Proteome of 18 human Ewing sarcoma cell lines with and without inducible knockdown of the EWSR1-ETS fusion (rows 1–192 of 6165)

Eighteen human Ewing sarcoma cell lines each carry a doxycycline-inducible shRNA against their driver fusion. Fifteen carry EWSR1-FLI1 and three carry EWSR1-ERG. Each line was grown for 96 hours either untreated or with doxycycline, which switches on the shRNA and depletes the fusion, and whole-cell lysates were then analysed. EWSR1-ETS fusions are aberrant transcription factors that turn GGAA microsatellites into enhancers. They activate neural and proliferative programs and repress mesenchymal and adhesion genes.

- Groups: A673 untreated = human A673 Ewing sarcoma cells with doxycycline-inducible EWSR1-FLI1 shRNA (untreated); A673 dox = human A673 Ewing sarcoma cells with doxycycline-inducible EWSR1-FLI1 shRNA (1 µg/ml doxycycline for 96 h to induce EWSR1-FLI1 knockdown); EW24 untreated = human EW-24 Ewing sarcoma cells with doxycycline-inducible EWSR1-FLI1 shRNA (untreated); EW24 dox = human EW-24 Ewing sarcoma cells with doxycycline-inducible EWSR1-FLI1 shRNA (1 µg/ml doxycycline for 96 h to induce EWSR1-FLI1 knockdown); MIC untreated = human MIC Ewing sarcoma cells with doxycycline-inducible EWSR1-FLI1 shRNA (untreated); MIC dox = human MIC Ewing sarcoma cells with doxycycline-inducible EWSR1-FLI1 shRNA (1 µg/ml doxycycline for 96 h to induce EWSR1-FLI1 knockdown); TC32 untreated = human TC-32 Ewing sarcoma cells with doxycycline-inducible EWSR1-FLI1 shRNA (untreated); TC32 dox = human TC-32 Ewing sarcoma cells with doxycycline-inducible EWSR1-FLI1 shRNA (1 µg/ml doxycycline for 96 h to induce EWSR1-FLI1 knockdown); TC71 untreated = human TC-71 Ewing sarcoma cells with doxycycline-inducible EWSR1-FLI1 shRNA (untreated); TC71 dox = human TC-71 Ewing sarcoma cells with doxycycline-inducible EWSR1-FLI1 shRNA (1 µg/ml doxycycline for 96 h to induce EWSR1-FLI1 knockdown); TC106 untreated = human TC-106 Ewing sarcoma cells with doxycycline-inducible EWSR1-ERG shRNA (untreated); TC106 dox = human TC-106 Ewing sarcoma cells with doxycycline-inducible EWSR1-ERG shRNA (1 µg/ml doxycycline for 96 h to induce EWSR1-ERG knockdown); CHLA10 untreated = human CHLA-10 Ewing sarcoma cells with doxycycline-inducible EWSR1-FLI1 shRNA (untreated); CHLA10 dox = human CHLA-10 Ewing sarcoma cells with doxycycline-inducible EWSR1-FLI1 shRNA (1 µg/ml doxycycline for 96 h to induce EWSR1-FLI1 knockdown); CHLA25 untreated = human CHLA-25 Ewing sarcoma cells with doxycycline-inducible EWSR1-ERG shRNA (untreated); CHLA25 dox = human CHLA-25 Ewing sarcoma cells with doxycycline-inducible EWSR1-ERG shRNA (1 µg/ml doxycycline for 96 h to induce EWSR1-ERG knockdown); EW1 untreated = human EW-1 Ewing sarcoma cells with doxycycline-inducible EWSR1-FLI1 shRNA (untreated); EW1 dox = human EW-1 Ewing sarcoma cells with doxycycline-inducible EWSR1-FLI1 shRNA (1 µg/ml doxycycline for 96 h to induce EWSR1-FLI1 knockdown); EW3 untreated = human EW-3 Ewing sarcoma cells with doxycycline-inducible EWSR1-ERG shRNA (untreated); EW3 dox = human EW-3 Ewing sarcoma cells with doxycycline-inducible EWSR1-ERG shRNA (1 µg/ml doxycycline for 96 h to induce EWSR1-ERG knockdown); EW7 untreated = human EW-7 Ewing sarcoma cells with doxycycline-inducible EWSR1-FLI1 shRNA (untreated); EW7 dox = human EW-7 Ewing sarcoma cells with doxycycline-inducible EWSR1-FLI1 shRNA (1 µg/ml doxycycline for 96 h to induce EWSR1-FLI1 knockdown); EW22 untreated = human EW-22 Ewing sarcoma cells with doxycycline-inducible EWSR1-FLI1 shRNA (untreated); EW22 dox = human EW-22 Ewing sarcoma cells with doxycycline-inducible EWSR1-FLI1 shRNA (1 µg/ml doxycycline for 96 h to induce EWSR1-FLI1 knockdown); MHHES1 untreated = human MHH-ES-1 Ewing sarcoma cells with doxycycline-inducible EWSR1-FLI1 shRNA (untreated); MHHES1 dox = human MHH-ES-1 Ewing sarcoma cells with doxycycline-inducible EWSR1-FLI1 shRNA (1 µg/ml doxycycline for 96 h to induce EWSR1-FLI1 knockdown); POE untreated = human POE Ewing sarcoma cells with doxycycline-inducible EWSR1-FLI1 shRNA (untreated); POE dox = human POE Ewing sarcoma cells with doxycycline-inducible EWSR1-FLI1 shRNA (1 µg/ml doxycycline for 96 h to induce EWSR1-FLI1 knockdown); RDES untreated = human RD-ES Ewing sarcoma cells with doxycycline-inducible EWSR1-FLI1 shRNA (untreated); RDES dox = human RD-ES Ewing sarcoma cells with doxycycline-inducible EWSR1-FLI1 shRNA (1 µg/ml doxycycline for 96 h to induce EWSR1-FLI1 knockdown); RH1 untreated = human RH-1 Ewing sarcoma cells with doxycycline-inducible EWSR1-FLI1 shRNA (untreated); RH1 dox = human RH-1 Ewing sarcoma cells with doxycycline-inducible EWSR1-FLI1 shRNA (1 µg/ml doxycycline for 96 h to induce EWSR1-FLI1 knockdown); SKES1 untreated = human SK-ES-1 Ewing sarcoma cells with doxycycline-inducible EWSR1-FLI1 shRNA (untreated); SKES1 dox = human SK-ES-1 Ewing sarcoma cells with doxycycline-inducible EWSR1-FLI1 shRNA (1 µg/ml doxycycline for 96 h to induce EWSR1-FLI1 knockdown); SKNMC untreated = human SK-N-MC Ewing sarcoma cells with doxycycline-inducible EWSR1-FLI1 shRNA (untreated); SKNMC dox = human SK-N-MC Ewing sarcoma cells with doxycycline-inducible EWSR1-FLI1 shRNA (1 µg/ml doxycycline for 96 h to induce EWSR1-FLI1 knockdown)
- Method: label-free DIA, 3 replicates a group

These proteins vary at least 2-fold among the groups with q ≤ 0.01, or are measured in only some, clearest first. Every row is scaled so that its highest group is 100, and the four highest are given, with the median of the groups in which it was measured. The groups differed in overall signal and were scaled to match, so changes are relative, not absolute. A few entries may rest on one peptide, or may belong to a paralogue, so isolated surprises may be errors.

gene name	levels
DTL	CHLA25 untreated (100), CHLA25 dox (69), TC71 untreated (15), TC32 untreated (14), median of 26 (3)
COL1A1	TC106 dox (100), CHLA25 untreated (53), TC106 untreated (42), CHLA25 dox (27), median of 36 (<1)
SELENBP1	EW7 dox (100), SKNMC dox (14), TC32 dox (14), EW7 untreated (13), median of 22 (2)
CRMP1	EW3 dox (100), EW3 untreated (50), CHLA25 dox (47), EW22 dox (38), median of 36 (14)
COTL1	RDES dox (100), RDES untreated (45), TC106 dox (35), A673 dox (30), median of 36 (6)
CALD1	EW22 dox (100), MHHES1 dox (60), POE dox (58), A673 dox (52), median of 34 (12)
HSD17B11	MHHES1 dox (100), RDES dox (52), MHHES1 untreated (38), TC32 dox (30), median of 36 (4)
CCDC25	CHLA25 dox (100), EW22 dox (95), CHLA25 untreated (82), TC71 dox (80), median of 32 (56)
CRIP1	TC32 dox (100), TC32 untreated (84), A673 dox (25), SKES1 untreated (20), median of 20 (3)
CES1	CHLA25 dox (100), CHLA25 untreated (95), POE untreated (39), POE dox (38), median of 30 (1)
PHF23	SKES1 dox (100), SKES1 untreated (89), EW24 untreated (47), EW24 dox (43), median of 24 (22)
ALDH1A1	MHHES1 dox (100), RH1 dox (50), RH1 untreated (16), MHHES1 untreated (15), median of 34 (1)
GNG12	RDES dox (100), CHLA10 dox (78), RDES untreated (64), A673 dox (51), median of 32 (13)
CAPG	A673 dox (100), MIC dox (74), MIC untreated (71), TC106 dox (67), median of 22 (30)
SFXN3	EW3 untreated (100), EW3 dox (79), RDES dox (34), RDES untreated (24), median of 32 (4)
ENPP1	CHLA10 untreated (100), CHLA10 dox (99), EW22 dox (54), EW22 untreated (46), median of 30 (3)
AKR1C3	A673 dox (100), A673 untreated (46), MHHES1 dox (32), EW1 dox (15), median of 24 (1)
SMARCA1	CHLA10 dox (100), TC71 untreated (94), EW22 dox (83), CHLA25 dox (83), median of 36 (50)
COL2A1	TC106 dox (100), CHLA25 untreated (49), TC106 untreated (41), CHLA25 dox (26), median of 16 (14)
ANXA1	MHHES1 dox (100), RDES dox (48), A673 dox (35), MHHES1 untreated (30), median of 36 (7)
SMARCD3	CHLA10 untreated (100), CHLA10 dox (86), CHLA25 dox (35), MIC untreated (35), median of 32 (7)
TES	POE dox (100), SKES1 dox (88), TC32 dox (77), EW22 dox (73), median of 36 (23)
B2M	CHLA25 untreated (100), TC106 dox (64), TC106 untreated (58), CHLA25 dox (38), median of 36 (19)
NQO1	RDES dox (100), A673 dox (63), TC106 dox (31), EW7 dox (25), median of 26 (5)
FARP2	TC106 dox (100), CHLA25 untreated (58), TC106 untreated (40), CHLA25 dox (26), median of 20 (2)
FN1	EW24 dox (100), EW3 dox (81), TC106 dox (74), MHHES1 dox (71), median of 36 (8)
SGF29	CHLA10 dox (100), CHLA25 dox (99), EW22 dox (97), TC71 dox (93), median of 16 (72)
DES	A673 dox (100), MHHES1 dox (75), TC32 dox (70), RDES dox (68), median of 28 (15)
HMGA2	TC71 dox (100), RDES dox (55), TC71 untreated (51), EW1 dox (41), median of 28 (9)
INA	CHLA25 dox (100), SKNMC dox (21), CHLA25 untreated (19), EW3 dox (17), median of 28 (3)
ADD2	EW3 dox (100), EW3 untreated (72), MIC dox (45), MIC untreated (41), median of 20 (6)
SLC20A2	TC106 dox (100), CHLA25 untreated (57), TC106 untreated (39), CHLA25 dox (26), median of 26 (<1)
S100A6	A673 dox (100), TC32 dox (77), TC32 untreated (46), A673 untreated (15), median of 8 (7)
CD248	TC106 untreated (100), A673 dox (80), TC71 untreated (52), A673 untreated (51), median of 30 (26)
DOP1B	EW3 untreated (100), EW3 dox (99), A673 untreated (36), CHLA25 dox (33), median of 30 (4)
IRS2	CHLA25 dox (100), CHLA25 untreated (98), SKNMC untreated (73), POE untreated (71), median of 34 (36)
MDK	SKES1 dox (100), EW24 dox (96), CHLA25 dox (92), EW22 dox (92), median of 36 (29)
ZC3H8	TC106 untreated (100), RH1 untreated (94), TC106 dox (88), SKES1 untreated (75), median of 30 (18)
ALDH1L1	MHHES1 dox (100), MIC dox (45), RH1 dox (37), MIC untreated (36), median of 22 (3)
MAPT	EW7 untreated (100), EW7 dox (65), POE untreated (61), POE dox (50), median of 36 (28)
IFI16	MHHES1 dox (100), MIC untreated (91), CHLA10 dox (84), MIC dox (83), median of 34 (17)
NAV1	EW3 untreated (100), EW22 untreated (96), EW3 dox (95), POE untreated (86), median of 30 (37)
ATP1B1	EW7 dox (100), EW7 untreated (51), RDES untreated (44), RDES dox (43), median of 24 (13)
FABP5	MHHES1 dox (100), TC106 dox (64), CHLA10 untreated (54), EW3 dox (52), median of 36 (30)
COL1A2	TC106 dox (100), CHLA25 untreated (62), TC106 untreated (46), CHLA25 dox (31), median of 34 (<1)
FCGRT	CHLA25 untreated (100), CHLA25 dox (68), EW24 untreated (65), EW3 untreated (61), median of 36 (10)
NSUN5	RDES dox (100), TC71 untreated (93), RDES untreated (85), TC71 dox (83), median of 26 (21)
LCP1	RH1 dox (100), RH1 untreated (77), TC32 untreated (66), TC32 dox (57), median of 30 (2)
THY1	TC32 dox (100), EW22 dox (72), EW22 untreated (48), EW3 dox (45), median of 34 (13)
ABHD11	CHLA10 dox (100), CHLA10 untreated (99), SKNMC dox (24), SKES1 untreated (24), median of 32 (10)
SRGAP1	EW7 dox (100), TC32 dox (84), MHHES1 dox (78), EW24 dox (66), median of 32 (12)
SERPINB2	EW24 dox (100), EW24 untreated (92), EW3 untreated (34), EW3 dox (22), median of 20 (<1)
SPARC	TC106 dox (100), EW22 dox (91), MHHES1 dox (53), EW22 untreated (50), median of 26 (6)
RUFY2	TC106 untreated (100), TC106 dox (99), EW3 untreated (<1), SKES1 dox (<1), median of 36 (<1)
CKMT1A	CHLA25 dox (100), TC71 untreated (91), TC71 dox (67), CHLA25 untreated (24), median of 16 (<1)
ADGRG2	A673 dox (100), CHLA25 dox (69), TC32 dox (64), A673 untreated (57), median of 22 (23)
CAV1	POE untreated (100), POE dox (82), MHHES1 untreated (72), MHHES1 dox (67), median of 36 (44)
PCLAF	TC71 untreated (100), TC106 untreated (77), MHHES1 untreated (63), EW1 untreated (61), median of 34 (31)
MYO10	EW3 untreated (100), EW3 dox (81), SKNMC untreated (29), TC32 untreated (20), median of 26 (9)
NXN	EW1 dox (100), POE dox (87), POE untreated (83), EW1 untreated (76), median of 30 (46)
ANXA4	TC32 dox (100), TC32 untreated (88), EW7 dox (35), EW1 dox (28), median of 32 (16)
ASS1	SKNMC dox (100), SKNMC untreated (81), TC32 dox (81), TC32 untreated (56), median of 28 (6)
CCNA2	MHHES1 dox (100), TC71 untreated (78), A673 untreated (77), A673 dox (74), median of 34 (29)
ABCB10	TC32 dox (100), TC32 untreated (97), CHLA10 dox (15), EW1 dox (14), median of 28 (10)
FAM3C	RH1 dox (100), RH1 untreated (96), EW24 dox (71), SKNMC untreated (65), median of 36 (21)
SH3PXD2B	SKES1 dox (100), SKNMC dox (96), CHLA25 dox (89), SKES1 untreated (87), median of 34 (25)
PBXIP1	TC32 dox (100), TC32 untreated (58), EW22 dox (42), EW22 untreated (21), median of 30 (7)
BIN1	RDES dox (100), RDES untreated (99), RH1 untreated (77), A673 dox (77), median of 12 (66)
LRATD2	EW1 untreated (100), EW1 dox (74), RH1 untreated (63), TC71 untreated (61), median of 36 (23)
PADI2	EW3 untreated (100), EW3 dox (49), TC32 untreated (33), A673 untreated (30), median of 18 (8)
DOCK4	TC71 dox (100), RDES dox (76), TC71 untreated (62), RDES untreated (34), median of 16 (<1)
PTBP3	EW7 dox (100), A673 dox (79), TC71 dox (69), SKES1 dox (68), median of 36 (40)
CCN1	EW22 dox (100), RDES dox (48), EW22 untreated (40), MHHES1 dox (39), median of 20 (5)
CPNE4	TC32 untreated (100), TC32 dox (91), TC71 untreated (79), TC71 dox (72), median of 30 (17)
ESYT2	MHHES1 dox (100), MHHES1 untreated (82), RDES dox (81), EW22 dox (57), median of 36 (25)
ATL3	A673 dox (100), A673 untreated (94), RDES dox (75), RDES untreated (61), median of 36 (34)
ZNF346	EW22 untreated (100), EW22 dox (80), EW7 dox (25), EW7 untreated (20), median of 28 (1)
FSTL1	A673 dox (100), EW22 dox (91), TC71 dox (63), EW22 untreated (33), median of 24 (5)
CES4A	TC106 dox (100), TC106 untreated (51), TC71 dox (41), CHLA25 untreated (32), median of 36 (4)
MVP	A673 dox (100), EW3 dox (50), A673 untreated (38), RDES dox (20), median of 24 (3)
FHL1	EW22 dox (100), TC32 dox (91), EW7 dox (74), CHLA10 dox (54), median of 30 (10)
MGAT1	RDES dox (100), EW1 dox (92), EW1 untreated (77), RDES untreated (62), median of 16 (12)
CSRP1	EW3 untreated (100), EW3 dox (82), EW24 untreated (60), RDES untreated (58), median of 36 (25)
AMFR	RDES dox (100), RDES untreated (62), EW7 dox (38), MHHES1 dox (35), median of 20 (18)
TENM2	MHHES1 dox (100), EW3 untreated (51), EW3 dox (51), MHHES1 untreated (42), median of 14 (25)
BAG3	CHLA25 untreated (100), MHHES1 untreated (84), MIC untreated (81), CHLA25 dox (74), median of 36 (15)
ITPRID2	MHHES1 untreated (100), RDES untreated (86), A673 untreated (70), MHHES1 dox (21), median of 32 (3)
TPD52	CHLA25 dox (100), EW7 dox (100), EW3 dox (70), CHLA25 untreated (66), median of 34 (23)
MGST1	MHHES1 dox (100), MHHES1 untreated (63), TC71 untreated (36), TC32 dox (29), median of 18 (23)
MYO6	SKNMC dox (100), RDES dox (79), SKNMC untreated (66), SKES1 dox (52), median of 20 (29)
GSTM1	A673 untreated (100), A673 dox (54), EW22 untreated (44), CHLA10 untreated (43), median of 30 (14)
KMO	CHLA10 dox (100), CHLA10 untreated (92), SKES1 dox (43), TC32 dox (38), median of 24 (14)
NAB2	EW7 untreated (100), EW7 dox (90), TC106 untreated (78), TC106 dox (70), median of 34 (28)
PAXX	CHLA25 untreated (100), CHLA25 dox (93), EW7 dox (71), TC71 dox (56), median of 36 (22)
HECTD4	CHLA10 untreated (100), CHLA10 dox (61), POE untreated (53), POE dox (46), median of 36 (5)
EPN2	RDES dox (100), RDES untreated (62), MHHES1 dox (55), EW24 untreated (48), median of 34 (19)
CAMK1D	EW7 dox (100), CHLA25 dox (70), CHLA25 untreated (60), EW7 untreated (51), median of 32 (8)
ACAA2	SKNMC dox (100), SKNMC untreated (76), CHLA25 dox (59), SKES1 dox (53), median of 36 (31)
ITPR1	CHLA25 untreated (100), TC32 dox (92), TC106 dox (88), TC106 untreated (77), median of 36 (11)
CEBPB	CHLA25 untreated (100), RH1 untreated (57), CHLA25 dox (47), MIC untreated (44), median of 34 (11)
PCK2	MHHES1 dox (100), MHHES1 untreated (53), SKNMC untreated (38), SKNMC dox (36), median of 28 (12)
CBX2	MIC untreated (100), EW24 dox (78), EW24 untreated (77), MIC dox (69), median of 36 (37)
S100A11	RDES dox (100), TC71 dox (74), RH1 dox (63), A673 dox (57), median of 26 (20)
CTH	SKNMC untreated (100), MHHES1 dox (91), CHLA25 dox (77), SKNMC dox (69), median of 20 (40)
DPYSL3	CHLA10 dox (100), CHLA10 untreated (55), MIC dox (31), MIC untreated (24), median of 30 (4)
CORO7	EW3 dox (100), EW24 dox (56), EW3 untreated (53), EW24 untreated (50), median of 30 (23)
BRCC3	TC106 dox (100), TC106 untreated (40), CHLA25 untreated (14), CHLA25 dox (11), median of 36 (5)
CENPB	EW22 untreated (100), RH1 dox (100), RH1 untreated (94), EW1 untreated (89), median of 34 (7)
PIK3CA	A673 untreated (100), A673 dox (78), EW7 dox (2), EW24 untreated (2), median of 12 (1)
SLAIN2	EW7 dox (100), EW7 untreated (83), A673 dox (49), A673 untreated (45), median of 34 (13)
CMBL	SKNMC untreated (100), SKNMC dox (89), EW24 untreated (78), EW24 dox (74), median of 34 (38)
TJAP1	A673 dox (100), CHLA25 untreated (73), A673 untreated (66), MIC dox (61), median of 32 (3)
ITGA1	EW3 dox (100), CHLA10 dox (95), CHLA10 untreated (86), EW3 untreated (77), median of 24 (27)
TTYH3	CHLA10 dox (100), CHLA10 untreated (64), POE dox (33), SKNMC untreated (29), median of 36 (11)
AHNAK	A673 dox (100), RDES dox (69), TC32 dox (58), POE dox (55), median of 36 (13)
MYO1D	EW3 dox (100), POE dox (93), EW22 dox (91), POE untreated (91), median of 26 (29)
TACC1	TC32 untreated (100), TC32 dox (86), MHHES1 untreated (54), CHLA25 untreated (49), median of 32 (22)
PTGFRN	EW22 dox (100), EW22 untreated (75), EW3 dox (34), CHLA25 dox (25), median of 28 (9)
H1-0	MIC dox (100), MIC untreated (97), TC32 dox (56), CHLA10 dox (54), median of 36 (17)
CDC42EP4	TC106 dox (100), TC106 untreated (48), MHHES1 dox (45), A673 dox (39), median of 22 (18)
ARHGEF6	EW7 untreated (100), EW7 dox (53), TC106 untreated (39), CHLA10 untreated (37), median of 36 (11)
EGFL7	POE untreated (100), POE dox (67), TC71 dox (61), RH1 dox (59), median of 20 (14)
GBP3	EW3 dox (100), EW3 untreated (69), CHLA10 untreated (57), CHLA10 dox (48), median of 18 (12)
ALDH1L2	MHHES1 dox (100), MHHES1 untreated (69), EW24 dox (61), SKNMC untreated (58), median of 30 (26)
TST	CHLA25 dox (100), CHLA25 untreated (96), MHHES1 dox (93), EW1 dox (67), median of 34 (16)
KANK3	A673 dox (100), A673 untreated (87), RH1 dox (84), RH1 untreated (84), median of 24 (48)
MED4	EW22 dox (100), CHLA25 dox (86), EW24 dox (83), CHLA25 untreated (74), median of 36 (12)
STING1	EW7 dox (100), POE dox (61), EW7 untreated (61), A673 dox (55), median of 28 (10)
DPAGT1	A673 dox (100), EW22 dox (99), POE dox (96), RDES dox (91), median of 34 (18)
COMMD1	CHLA25 untreated (100), CHLA25 dox (45), CHLA10 dox (39), MIC dox (34), median of 30 (4)
ALDH6A1	CHLA10 dox (100), CHLA10 untreated (83), SKNMC dox (82), EW1 dox (70), median of 32 (26)
FKBP9	EW22 dox (100), A673 dox (48), EW22 untreated (46), EW7 dox (37), median of 36 (10)
ENG	RDES untreated (100), RDES dox (69), EW22 dox (67), SKES1 dox (52), median of 28 (16)
DPYSL4	EW3 dox (100), CHLA10 dox (97), EW22 dox (94), POE dox (88), median of 36 (46)
CNTNAP1	CHLA25 dox (100), POE dox (84), SKNMC untreated (75), CHLA25 untreated (71), median of 18 (36)
NSMAF	EW1 untreated (100), EW1 dox (99), EW7 untreated (64), MIC untreated (62), median of 18 (26)
DHRS7	RDES dox (100), EW1 dox (92), A673 dox (76), EW1 untreated (61), median of 24 (4)
RPAP1	TC106 untreated (100), TC106 dox (92), EW24 untreated (60), EW24 dox (52), median of 32 (16)
GOLGA2	CHLA10 untreated (100), CHLA10 dox (61), MHHES1 dox (6), EW22 dox (6), median of 36 (3)
SMG5	TC32 untreated (100), TC32 dox (90), POE untreated (54), POE dox (47), median of 36 (7)
NIBAN1	TC32 dox (100), MHHES1 dox (97), TC32 untreated (96), MHHES1 untreated (92), median of 36 (7)
AFF4	POE untreated (100), POE dox (89), SKNMC dox (86), SKNMC untreated (84), median of 30 (6)
MAP2K3	EW24 dox (100), EW24 untreated (99), RDES untreated (48), RDES dox (43), median of 32 (17)
TUBB2B	EW3 dox (100), CHLA10 dox (65), CHLA10 untreated (55), EW3 untreated (52), median of 36 (6)
PNKP	CHLA10 dox (100), TC106 dox (96), EW7 untreated (92), TC32 dox (87), median of 36 (47)
STX16	EW24 untreated (100), EW24 dox (87), EW22 untreated (81), MIC untreated (64), median of 16 (55)
ZFYVE1	TC32 dox (100), MHHES1 dox (92), A673 dox (78), RDES dox (71), median of 36 (10)
BGN	TC106 untreated (100), TC106 dox (87), RDES dox (40), RDES untreated (29), median of 16 (14)
PCBD1	EW7 dox (100), EW7 untreated (94), TC106 dox (25), TC71 dox (21), median of 36 (12)
FLNC	EW22 dox (100), SKNMC dox (88), EW24 dox (84), EW22 untreated (78), median of 30 (22)
POU3F2	MIC untreated (100), MIC dox (88), CHLA10 untreated (76), CHLA10 dox (67), median of 28 (20)
NDRG1	EW7 dox (100), A673 dox (100), A673 untreated (80), EW7 untreated (68), median of 24 (12)
CAST	EW7 dox (100), TC32 dox (44), EW7 untreated (38), TC32 untreated (30), median of 34 (11)
PATJ	TC106 dox (100), EW7 dox (63), CHLA25 untreated (50), TC106 untreated (46), median of 36 (7)
TAGLN	EW3 dox (100), A673 dox (68), RDES untreated (41), EW22 dox (22), median of 16 (6)
TNKS1BP1	TC106 dox (100), CHLA25 untreated (58), TC106 untreated (44), CHLA25 dox (39), median of 36 (10)
AKAP12	POE untreated (100), POE dox (72), CHLA25 untreated (28), A673 dox (20), median of 30 (4)
SH3PXD2A	POE dox (100), POE untreated (98), A673 untreated (78), TC32 dox (67), median of 20 (15)
SARM1	CHLA10 dox (100), CHLA10 untreated (93), EW3 dox (80), A673 dox (74), median of 36 (35)
EHBP1L1	SKNMC dox (100), A673 untreated (94), SKNMC untreated (85), A673 dox (85), median of 32 (28)
PRND	EW24 dox (100), CHLA25 dox (70), EW24 untreated (65), CHLA10 dox (49), median of 16 (17)
CNRIP1	TC71 dox (100), EW1 dox (89), RDES dox (66), CHLA10 dox (64), median of 30 (27)
CRABP1	CHLA10 dox (100), EW22 dox (74), CHLA10 untreated (72), SKNMC dox (66), median of 34 (6)
FCF1	CHLA10 untreated (100), CHLA10 dox (89), EW3 dox (87), RDES dox (80), median of 28 (59)
MTA3	RH1 untreated (100), RH1 dox (88), EW3 dox (14), MIC untreated (14), median of 36 (8)
AP1S2	EW22 untreated (100), CHLA25 dox (83), CHLA25 untreated (77), EW22 dox (75), median of 28 (19)
TAF2	EW1 untreated (100), EW1 dox (88), TC71 untreated (15), TC71 dox (10), median of 18 (3)
ABCB7	CHLA10 untreated (100), CHLA10 dox (96), SKNMC dox (54), SKNMC untreated (53), median of 22 (23)
COL3A1	EW22 dox (100), TC106 dox (83), TC106 untreated (47), CHLA25 untreated (46), median of 24 (12)
PPFIA3	CHLA25 untreated (100), TC71 dox (85), TC106 dox (75), TC32 dox (66), median of 28 (11)
APOBEC3C	TC71 untreated (100), RH1 dox (79), SKNMC dox (72), TC71 dox (70), median of 18 (29)
GAP43	TC106 dox (100), A673 dox (42), TC71 dox (33), TC106 untreated (24), median of 14 (10)
MTSS2	TC32 dox (100), TC32 untreated (52), EW22 dox (42), CHLA10 dox (36), median of 34 (11)
PRPF18	EW7 untreated (100), EW7 dox (82), CHLA25 untreated (62), TC106 untreated (50), median of 36 (4)
ALPL	CHLA10 untreated (100), POE untreated (88), SKES1 untreated (51), EW1 untreated (49), median of 22 (9)
TRAM1	MHHES1 untreated (100), POE dox (87), EW24 untreated (72), POE untreated (69), median of 36 (20)
RCN3	EW3 dox (100), EW3 untreated (95), POE dox (75), POE untreated (45), median of 24 (11)
LGALS1	TC32 untreated (100), TC32 dox (97), TC106 dox (82), A673 dox (57), median of 28 (19)
SIRPA	CHLA25 untreated (100), CHLA25 dox (81), TC32 untreated (62), POE untreated (55), median of 28 (34)
AK4	MHHES1 dox (100), CHLA10 untreated (84), MHHES1 untreated (78), CHLA25 dox (76), median of 34 (21)
DSG2	TC32 dox (100), RDES dox (67), MHHES1 dox (62), TC32 untreated (50), median of 36 (6)
DENND5A	CHLA25 dox (100), CHLA25 untreated (72), MIC dox (55), MIC untreated (54), median of 36 (31)
EHD4	TC106 dox (100), TC106 untreated (65), A673 dox (56), A673 untreated (43), median of 22 (21)
STAG2	EW1 untreated (100), EW1 dox (84), CHLA10 untreated (74), EW7 untreated (69), median of 36 (26)
ABHD6	CHLA25 dox (100), CHLA25 untreated (77), EW3 dox (54), MIC dox (50), median of 34 (19)
TRMT2A	MIC dox (100), A673 untreated (56), MHHES1 untreated (48), A673 dox (42), median of 34 (14)
COQ8B	EW22 dox (100), EW22 untreated (28), CHLA10 dox (18), CHLA10 untreated (16), median of 26 (10)
ARHGDIB	TC106 dox (100), TC106 untreated (100), MIC dox (99), MIC untreated (91), median of 32 (10)
TRMT11	TC106 dox (100), EW7 dox (29), RH1 untreated (28), MIC untreated (27), median of 32 (14)
ABCB8	RH1 dox (100), RH1 untreated (95), CHLA10 dox (82), CHLA10 untreated (79), median of 28 (44)
ALCAM	CHLA10 dox (100), RDES dox (97), RDES untreated (83), A673 dox (74), median of 36 (21)
PNMA2	CHLA25 untreated (100), TC32 untreated (79), MIC dox (70), MIC untreated (68), median of 30 (11)

Several extracellular-matrix and cytoskeletal proteins reach their highest level in doxycycline-treated groups, spread across several cell lines. These include collagens I and II, fibronectin, caldesmon, testin and annexin A1, which fits the release of mesenchymal genes that the fusion normally represses. Much of the variation comes from differences between cell lines rather than from knockdown, so compare each line's treated and untreated groups with each other. The three replicates per group are technical repeats from a single line, not independent biological replicates. Doxycycline can itself mildly affect mitochondrial translation, and each line carries its own shRNA clone.